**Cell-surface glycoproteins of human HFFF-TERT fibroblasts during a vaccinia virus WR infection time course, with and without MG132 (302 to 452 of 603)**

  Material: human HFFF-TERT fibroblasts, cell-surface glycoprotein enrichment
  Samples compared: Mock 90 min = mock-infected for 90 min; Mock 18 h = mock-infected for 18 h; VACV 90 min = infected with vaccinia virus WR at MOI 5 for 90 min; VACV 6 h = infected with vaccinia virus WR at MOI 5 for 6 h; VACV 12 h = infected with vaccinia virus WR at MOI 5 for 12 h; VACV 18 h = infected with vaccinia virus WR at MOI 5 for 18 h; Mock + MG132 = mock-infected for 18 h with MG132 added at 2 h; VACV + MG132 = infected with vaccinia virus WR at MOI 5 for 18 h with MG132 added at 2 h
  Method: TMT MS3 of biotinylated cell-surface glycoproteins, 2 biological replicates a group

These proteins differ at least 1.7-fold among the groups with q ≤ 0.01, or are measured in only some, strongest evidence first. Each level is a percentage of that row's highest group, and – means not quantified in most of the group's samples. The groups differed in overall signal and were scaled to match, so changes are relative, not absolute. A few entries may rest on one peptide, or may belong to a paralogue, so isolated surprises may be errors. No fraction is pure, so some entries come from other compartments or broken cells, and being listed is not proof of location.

| gene | protein | Mock 90 min | Mock 18 h | VACV 90 min | VACV 6 h | VACV 12 h | VACV 18 h | Mock + MG132 | VACV + MG132 |
| --- | --- | --- | --- | --- | --- | --- | --- | --- | --- |
| KIAA2013 | Uncharacterized protein KIAA2013 | 26 | 27 | 30 | 34 | 42 | 38 | 45 | 100 |
| LTBR | Tumor necrosis factor receptor superfamily member 3 | 67 | 77 | 68 | 66 | 55 | 39 | 100 | 67 |
| TM9SF2 | Transmembrane 9 superfamily member 2 | 39 | 32 | 40 | 43 | 73 | 100 | 48 | 79 |
| OSTM1 | Osteopetrosis-associated transmembrane protein 1 | 28 | 36 | 34 | 41 | 64 | 67 | 67 | 100 |
| ACACA | Acetyl-CoA carboxylase 1 | 71 | 66 | 71 | 62 | 100 | 66 | 28 | 45 |
| APP | Amyloid-beta precursor protein | 100 | 88 | 95 | 70 | 44 | 35 | 63 | 58 |
| ICOSLG | ICOS ligand | 100 | 90 | 94 | 78 | 61 | 52 | 74 | 38 |
| LDLR | Low-density lipoprotein receptor | 78 | 73 | 69 | 67 | 100 | 65 | 30 | 48 |
| APMAP | Adipocyte plasma membrane-associated protein | 34 | 36 | 36 | 47 | 67 | 57 | 42 | 100 |
| PRPH | Peripherin | 43 | 39 | 39 | 42 | 79 | 100 | 74 | 56 |
| PTTG1IP | Pituitary tumor-transforming gene 1 protein-interacting protein | 37 | 36 | 38 | 42 | 52 | 58 | 71 | 100 |
| DDR2 | Discoidin domain-containing receptor 2 | 96 | 95 | 100 | 82 | 83 | 66 | 85 | 41 |
| HFE | Hereditary hemochromatosis protein | 47 | 46 | 44 | 41 | 84 | 100 | 61 | 57 |
| RBM39 | RNA-binding protein 39 | 46 | 50 | 35 | 78 | 74 | 73 | 46 | 100 |
| ZC3HAV1 | Zinc finger CCCH-type antiviral protein 1 | 80 | 82 | 78 | 49 | 37 | 33 | 100 | 47 |
| PPIA | Peptidyl-prolyl cis-trans isomerase A | 76 | 72 | 69 | 60 | 36 | 34 | 100 | 39 |
| CD14 | Monocyte differentiation antigen CD14 | 59 | 71 | 100 | 56 | 51 | 33 | 85 | 38 |
| IL6ST | Interleukin-6 receptor subunit beta | 95 | 100 | 94 | 71 | 61 | 44 | 46 | 58 |
| ACVR2A | Activin receptor type-2A | 58 | 54 | 61 | 76 | 79 | 78 | 100 | 39 |
| PTPRK | Receptor-type tyrosine-protein phosphatase kappa | 100 | 98 | 97 | 75 | 64 | 46 | 54 | 38 |
| GPC1 | Glypican-1 | 69 | 79 | 100 | 77 | 80 | 50 | 31 | 46 |
| PTGS1 | Prostaglandin G/H synthase 1 | 36 | 46 | 37 | 47 | 72 | 54 | 39 | 100 |
| SLC29A2 | Equilibrative nucleoside transporter 2 | 92 | 100 | 96 | 90 | 64 | 51 | 54 | 45 |
| LMBRD1 | Lysosomal cobalamin transport escort protein LMBD1 | 24 | 28 | 31 | 25 | 57 | 100 | 31 | 43 |
| ROR1 | Inactive tyrosine-protein kinase transmembrane receptor ROR1 | 100 | 92 | 98 | 91 | 73 | 57 | 57 | 41 |
| SLC2A3 | Solute carrier family 2, facilitated glucose transporter member 3 | 36 | 37 | 38 | 43 | 56 | 57 | 100 | 63 |
| WBP1L | WW domain binding protein 1-like | 36 | 50 | 39 | 38 | 37 | 47 | 100 | 40 |
| TSPAN14 | Tetraspanin-14 | 63 | 63 | 66 | 70 | 41 | 37 | 100 | 47 |
| GET4 | Golgi to ER traffic protein 4 homolog | 39 | 100 | 82 | 100 | 71 | 71 | 64 | 91 |
| NLGN2 | Neuroligin-2 | 93 | 100 | 94 | 74 | 55 | 44 | 60 | 40 |
| TYRO3 | Tyrosine-protein kinase receptor TYRO3 | 100 | 94 | 95 | 77 | 57 | 40 | 68 | 49 |
| RAP1B | Ras-related protein Rap-1b | 73 | 68 | 68 | 52 | 46 | 36 | 100 | 45 |
| RAB35 | Ras-related protein Rab-35 | 79 | 83 | 81 | 64 | 44 | 40 | 100 | 58 |
| TMEM132A | Transmembrane protein 132A | 71 | 73 | 73 | 62 | 52 | 34 | 100 | 50 |
| CD82 | CD82 antigen | 94 | 100 | 87 | 78 | 56 | 45 | 92 | 56 |
| NAALADL2 | Inactive N-acetylated-alpha-linked acidic dipeptidase-like protein 2 | 42 | 42 | 40 | 45 | 83 | 100 | 50 | 75 |
| RAB13 | Ras-related protein Rab-13 | 65 | 62 | 63 | 52 | 46 | 36 | 100 | 43 |
| RPN2 | Dolichyl-diphosphooligosaccharide--protein glycosyltransferase subunit 2 | 34 | 41 | 44 | 66 | 67 | 66 | 37 | 100 |
| RAB5C | Ras-related protein Rab-5C | 55 | 55 | 53 | 50 | 42 | 38 | 100 | 50 |
| BRD3 | Bromodomain-containing protein 3 | 36 | 41 | 33 | 43 | 62 | 50 | 43 | 100 |
| CANX | Calnexin | 33 | 40 | 32 | 49 | 68 | 65 | 43 | 100 |
| S1PR3 | Sphingosine 1-phosphate receptor 3 | 84 | 100 | 95 | 69 | 61 | 51 | 42 | 43 |
| CALD1 | Caldesmon | 48 | 49 | 39 | 51 | 85 | 100 | 51 | 94 |
| THBS2 | Thrombospondin-2 | 82 | 100 | 65 | 55 | 45 | 40 | 30 | 33 |
| PDIA4 | Protein disulfide-isomerase A4 | 43 | 36 | 30 | 63 | 59 | 76 | 63 | 100 |
| LRRC59 | Leucine-rich repeat-containing protein 59 | 38 | 49 | 40 | 49 | 72 | 74 | 51 | 100 |
| CCNYL1 | Cyclin-Y-like protein 1 | 71 | 79 | 76 | 60 | 61 | 38 | 100 | 38 |
| UNC5B | Netrin receptor UNC5B | 94 | 100 | 100 | 83 | 83 | 58 | 62 | 36 |
| OSMR | Oncostatin-M-specific receptor subunit beta | 100 | 88 | 96 | 97 | 93 | 72 | 72 | 42 |
| DNAJB1 | DnaJ homolog subfamily B member 1 | 43 | 40 | 34 | 68 | 41 | 56 | 100 | 65 |
| LRIG2 | Leucine-rich repeats and immunoglobulin-like domains protein 2 | 88 | 83 | 90 | 71 | 94 | 100 | 40 | 51 |
| ATP5F1B | ATP synthase F(1) complex subunit beta, mitochondrial | 34 | 42 | 38 | 54 | 77 | 59 | 43 | 100 |
| MYH10 | Myosin-10 | 40 | 40 | 50 | 58 | 83 | 100 | 39 | 76 |
| EFCAB14 | EF-hand calcium-binding domain-containing protein 14 | 31 | 37 | 33 | 29 | 74 | 100 | 82 | 72 |
| ABCA1 | Phospholipid-transporting ATPase ABCA1 | 40 | 39 | 41 | 36 | 40 | 39 | 100 | 52 |
| OLFML3 | Olfactomedin-like protein 3 | 36 | 36 | 39 | 56 | 91 | 100 | 36 | 45 |
| NLGN1 | Neuroligin-1 | 97 | 100 | 98 | 80 | 68 | 51 | 56 | 46 |
| FIP1L1 | Pre-mRNA 3'-end-processing factor FIP1 | 46 | 55 | 43 | 64 | 90 | 70 | 36 | 100 |
| BST2 | Bone marrow stromal antigen 2 | 46 | 48 | 70 | 33 | 48 | 42 | 100 | 56 |
| MICA | MHC class I polypeptide-related sequence A | 45 | 43 | 45 | 43 | 46 | 34 | 100 | 58 |
| RAB5B | Ras-related protein Rab-5B | 60 | 60 | 56 | 49 | 45 | 39 | 100 | 51 |
| M6PR | Cation-dependent mannose-6-phosphate receptor | 56 | 53 | 55 | 45 | 58 | 100 | 65 | 66 |
| TXNDC15 | Thioredoxin domain-containing protein 15 | 57 | 58 | 68 | 53 | 53 | 36 | 66 | 100 |
| AOC1 | Diamine oxidase [copper-containing] | 73 | 66 | 100 | 63 | 55 | 36 | 61 | 34 |
| RAB7A | Ras-related protein Rab-7a | 39 | 49 | 48 | 45 | 70 | 74 | 60 | 100 |
| CDC42EP1 | Cdc42 effector protein 1 | 70 | 59 | 61 | 56 | 47 | 35 | 100 | 40 |
| SFRP1 | Secreted frizzled-related protein 1 | 90 | 100 | 92 | 50 | 38 | 41 | 39 | 35 |
| RAB5A | Ras-related protein Rab-5A | 51 | 51 | 46 | 51 | 40 | 40 | 100 | 53 |
| MAN2A1 | Alpha-mannosidase 2 | 33 | 34 | 34 | 38 | 58 | 55 | 46 | 100 |
| PROCR | Endothelial protein C receptor | 80 | 89 | 100 | 72 | 70 | 64 | 47 | 46 |
| ITFG1 | T-cell immunomodulatory protein | 50 | 52 | 49 | 46 | 78 | 100 | 59 | 68 |
| FRRS1 | Ferric-chelate reductase 1 | 43 | 48 | 42 | 55 | 86 | 100 | 47 | 94 |
| SCARB1 | Scavenger receptor class B member 1 | 44 | 52 | 47 | 43 | 50 | 39 | 100 | 57 |
| CLPTM1 | Putative lipid scramblase CLPTM1 | 39 | 44 | 40 | 54 | 69 | 57 | 43 | 100 |
| UQCRC1 | Cytochrome b-c1 complex subunit 1, mitochondrial | 49 | 42 | 50 | 100 | 53 | 77 | 45 | 86 |
| PCDH1 | Protocadherin-1 | 53 | 56 | 54 | 58 | 49 | 40 | 100 | 62 |
| SLC38A2 | Sodium-coupled neutral amino acid symporter 2 | 39 | 43 | 50 | 54 | 51 | 48 | 49 | 100 |
| FERMT2 | Fermitin family homolog 2 | 69 | 64 | 61 | 60 | 50 | 46 | 100 | 59 |
| CDH13 | Cadherin-13 | 61 | 74 | 100 | 55 | 58 | 44 | 59 | 42 |
| TMEM106B | Transmembrane protein 106B | 34 | 37 | 41 | 42 | 64 | 71 | 49 | 100 |
| ATG9A | Autophagy-related protein 9A | 52 | 53 | 54 | 38 | 68 | 100 | 41 | 50 |
| SLC17A5 | Sialin | 45 | 47 | 46 | 53 | 64 | 74 | 52 | 100 |
| PIP4K2B | Phosphatidylinositol 5-phosphate 4-kinase type-2 beta | 59 | 58 | 55 | 62 | 53 | 37 | 100 | 60 |
| ITM2C | Integral membrane protein 2C | 60 | 61 | 58 | 50 | 42 | 36 | 78 | 100 |
| ATP6AP1 | V-type proton ATPase subunit S1 | 41 | 46 | 50 | 50 | 65 | 77 | 100 | 100 |
| SQOR | Sulfide:quinone oxidoreductase, mitochondrial | 48 | 49 | 50 | 47 | 80 | 100 | 35 | 49 |
| EFEMP1 | EGF-containing fibulin-like extracellular matrix protein 1 | 92 | 92 | 100 | 63 | 49 | 50 | 48 | 43 |
| EMC1 | ER membrane protein complex subunit 1 | 35 | 37 | 33 | 52 | 64 | 43 | 35 | 100 |
| HSPH1 | Heat shock protein 105 kDa | 40 | 34 | 34 | 53 | 31 | 42 | 100 | 67 |
| GNAO1 | Guanine nucleotide-binding protein G(o) subunit alpha | 66 | 67 | 69 | 56 | 45 | 41 | 100 | 55 |
| IGFBP7 | Insulin-like growth factor-binding protein 7 | 39 | 58 | 48 | 65 | 91 | 80 | 48 | 100 |
| IGSF8 | Immunoglobulin superfamily member 8 | 91 | 100 | 96 | 77 | 64 | 50 | 82 | 55 |
| LRP1 | Prolow-density lipoprotein receptor-related protein 1 | 64 | 58 | 61 | 59 | 100 | 100 | 43 | 67 |
| GNA12 | Guanine nucleotide-binding protein subunit alpha-12 | 68 | 63 | 63 | 69 | 44 | 39 | 100 | 49 |
| YIPF1 | Protein YIPF1 | 58 | 60 | 66 | 42 | 60 | 95 | 100 | 79 |
| GORASP2 | Golgi reassembly-stacking protein 2 | 94 | 100 | 88 | 79 | 54 | 48 | 74 | 43 |
| MRGPRF | Mas-related G-protein coupled receptor member F | 81 | 93 | 100 | 62 | 59 | 54 | 50 | 49 |
| MXRA5 | Matrix-remodeling-associated protein 5 | 75 | 65 | 85 | 87 | 100 | 41 | 37 | 54 |
| FBLN1 | Fibulin-1 | 97 | 96 | 100 | 62 | 53 | 45 | 74 | 48 |
| MMP15 | Matrix metalloproteinase-15 | 92 | 97 | 93 | 83 | 70 | 48 | 100 | 64 |
| PTPN11 | Tyrosine-protein phosphatase non-receptor type 11 | 50 | 48 | 51 | 100 | 67 | 49 | 94 | 78 |
| MMP14 | Matrix metalloproteinase-14 | 77 | 90 | 78 | 75 | 68 | 45 | 100 | 60 |
| GOT2 | Aspartate aminotransferase, mitochondrial | 46 | 44 | 40 | 77 | 66 | 73 | 51 | 100 |
| RNF150 | RING finger protein 150 | 72 | 81 | 75 | 78 | 55 | 44 | 100 | 96 |
| FLRT2 | Leucine-rich repeat transmembrane protein FLRT2 | 100 | 93 | 94 | 78 | 75 | 52 | 68 | 42 |
| FZD2 | Frizzled-2 | 92 | 99 | 100 | 92 | 75 | 55 | 72 | 52 |
| BASP1 | Brain acid soluble protein 1 | 47 | 61 | 53 | 52 | 84 | 86 | 56 | 100 |
| PLCB3 | 1-phosphatidylinositol 4,5-bisphosphate phosphodiesterase beta-3 | 88 | 86 | 89 | 71 | 61 | 46 | 100 | 55 |
| MYH9 | Myosin-9 | 47 | 44 | 54 | 64 | 83 | 100 | 42 | 77 |
| NLGN3 | Neuroligin-3 | 100 | 100 | 98 | 83 | 72 | 52 | 53 | 49 |
| DES | Desmin | 38 | 38 | 39 | 43 | 73 | 100 | 52 | 46 |
| RPS7 | Small ribosomal subunit protein eS7 | 32 | 49 | 45 | 33 | 59 | 75 | 39 | 100 |
| GNA13 | Guanine nucleotide-binding protein subunit alpha-13 | 64 | 64 | 63 | 54 | 47 | 39 | 100 | 49 |
| PDGFRA | Platelet-derived growth factor receptor alpha | 92 | 91 | 98 | 73 | 73 | 42 | 100 | 76 |
| EFNB3 | Ephrin-B3 | 86 | 100 | 88 | 72 | 59 | 53 | 50 | 45 |
| RTN4 | Reticulon-4 | 44 | 43 | 43 | 46 | 71 | 67 | 52 | 100 |
| PTPRS | Receptor-type tyrosine-protein phosphatase S | 99 | 100 | 97 | 44 | 59 | 41 | 58 | 40 |
| TMEM63B | Mechanosensitive cation channel TMEM63B | 53 | 57 | 63 | 47 | 78 | 100 | 50 | 64 |
| DLL4 | Delta-like protein 4 | 47 | 54 | 52 | 74 | 96 | 81 | 88 | 100 |
| HEXB | Beta-hexosaminidase subunit beta | 48 | 54 | 43 | 58 | 78 | 78 | 51 | 100 |
| CMKLR2 | Chemerin-like receptor 2 | 78 | 85 | 79 | 67 | 55 | 45 | 100 | 81 |
| PRKDC | DNA-dependent protein kinase catalytic subunit | 59 | 58 | 72 | 56 | 94 | 100 | 40 | 58 |
| CPD | Carboxypeptidase D | 48 | 52 | 45 | 59 | 96 | 100 | 64 | 67 |
| CCNY | Cyclin-Y | 71 | 70 | 67 | 67 | 54 | 40 | 100 | 45 |
| VDAC1 | Non-selective voltage-gated ion channel VDAC1 | 35 | 40 | 41 | 55 | 57 | 72 | 47 | 100 |
| LGALS8 | Galectin-8 | 44 | 50 | 64 | 46 | 49 | 47 | 100 | 44 |
| SLC39A10 | Zinc transporter ZIP10 | 87 | 98 | 100 | 73 | 67 | 39 | 56 | 59 |
| SLC2A10 | Solute carrier family 2, facilitated glucose transporter member 10 | 46 | 50 | 40 | 43 | 81 | 100 | 52 | 70 |
| CAP1 | Adenylyl cyclase-associated protein 1 | 50 | 54 | 51 | 49 | 68 | 100 | 46 | 75 |
| ANTXR1 | Anthrax toxin receptor 1 | 67 | 75 | 63 | 58 | 56 | 44 | 100 | 73 |
| LRP6 | Low-density lipoprotein receptor-related protein 6 | 100 | 96 | 99 | 86 | 94 | 74 | 52 | 52 |
| PRNP | Major prion protein | 66 | 76 | 100 | 68 | 58 | 43 | 85 | 45 |
| CDH6 | Cadherin-6 | 91 | 95 | 100 | 75 | 64 | 44 | 63 | 49 |
| EHD2 | EH domain-containing protein 2 | 78 | 75 | 71 | 69 | 48 | 47 | 100 | 73 |
| FN1 | Fibronectin | 47 | 68 | 100 | 40 | 45 | 35 | 72 | 62 |
| U2AF2 | Splicing factor U2AF 65 kDa subunit | 62 | 50 | 57 | 85 | 94 | 90 | 48 | 100 |
| TSPAN9 | Tetraspanin-9 | 91 | 95 | 100 | 82 | 68 | 51 | 78 | 56 |
| ANXA5 | Annexin A5 | 37 | 54 | 43 | 54 | 62 | 77 | 50 | 100 |
| FZD8 | Frizzled-8 | 59 | 65 | 62 | 66 | 100 | 71 | 46 | 45 |
| CD109 | CD109 antigen | 70 | 83 | 100 | 62 | 65 | 45 | 64 | 50 |
| ADCY7 | Adenylate cyclase type 7 | 88 | 100 | 88 | 75 | 52 | 42 | 74 | 62 |
| RIPOR1 | Rho family-interacting cell polarization regulator 1 | 81 | 69 | 70 | 69 | 50 | 45 | 100 | 47 |
| VSIG10 | V-set and immunoglobulin domain-containing protein 10 | 58 | 56 | 51 | 49 | 87 | 100 | 61 | 63 |
| MARCKS | Myristoylated alanine-rich C-kinase substrate | 56 | 57 | 52 | 49 | 49 | 42 | 100 | 62 |
| PROS1 | Vitamin K-dependent protein S | 47 | 49 | 44 | 52 | 63 | 100 | 47 | 74 |
| LOXL2 | Lysyl oxidase homolog 2 | 85 | 100 | 99 | 73 | 72 | 64 | 48 | 61 |
| SNRNP200 | U5 small nuclear ribonucleoprotein 200 kDa helicase | 39 | 100 | 87 | 79 | 77 | 65 | 79 | 94 |
| SUSD5 | Sushi domain-containing protein 5 | 92 | 91 | 100 | 84 | 72 | 47 | 79 | 48 |
| CDH4 | Cadherin-4 | 88 | 96 | 100 | 69 | 68 | 50 | 72 | 50 |
| SLC9A6 | Sodium/hydrogen exchanger 6 | 56 | 55 | 55 | 47 | 88 | 100 | 50 | 56 |
| LMAN2 | Vesicular integral-membrane protein VIP36 | 49 | 51 | 49 | 56 | 68 | 68 | 52 | 100 |